**Free amino acids in honeybee (Apis mellifera) worker brains from emergence to foraging**

Worker honeybees were collected on the day they emerged, on days 1, 3 and 5 while the gut microbiota becomes established, as in-hive workers aged 7 to 10 days, and as new (1–2 days after onset) or experienced (at least 4 days after onset) foragers. Brains were dissected, pooled per sample, and their free amino acids quantified by targeted LC-MS/MS after phenyl isothiocyanate derivatization. The transition from in-hive tasks to foraging is a classic age-related behavioural change in honeybees, accompanied by shifts in brain neurochemistry.

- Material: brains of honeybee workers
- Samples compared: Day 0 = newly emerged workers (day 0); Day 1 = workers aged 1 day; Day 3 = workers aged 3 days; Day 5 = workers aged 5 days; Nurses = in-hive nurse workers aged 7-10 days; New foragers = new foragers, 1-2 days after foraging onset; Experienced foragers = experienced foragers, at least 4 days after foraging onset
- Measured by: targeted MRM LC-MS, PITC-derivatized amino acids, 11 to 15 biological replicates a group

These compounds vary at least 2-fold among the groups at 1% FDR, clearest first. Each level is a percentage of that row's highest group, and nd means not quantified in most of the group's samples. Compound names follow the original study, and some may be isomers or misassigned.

Molecule	Day 0	Day 1	Day 3	Day 5	Nurses	New foragers	Experienced foragers
Tryptophan	100	48	24	14	10	9	8
Tyrosine	100	53	34	25	16	21	21
Phenylalanine	100	53	35	22	16	21	25
Proline	25	30	89	97	65	100	84
Leucine	82	74	100	91	34	44	21
Histidine	34	56	97	100	73	93	89
Asparagine	92	78	100	91	42	49	31
Lysine	100	93	70	43	38	46	35
Threonine	40	50	100	88	44	47	40
Valine	83	98	79	100	49	49	32
Isoleucine	100	87	98	97	55	56	45
Methionine	100	71	74	64	39	53	66

The aromatic amino acids tryptophan, tyrosine and phenylalanine are highest in newly emerged workers and fall steeply within the first days. Tyrosine is the precursor of dopamine and, via tyramine, of octopamine, amines linked to the onset of foraging. Proline and histidine instead rise from about day 3 onwards, while leucine, valine, isoleucine and asparagine stay high through day 5 and are lower in in-hive workers and foragers.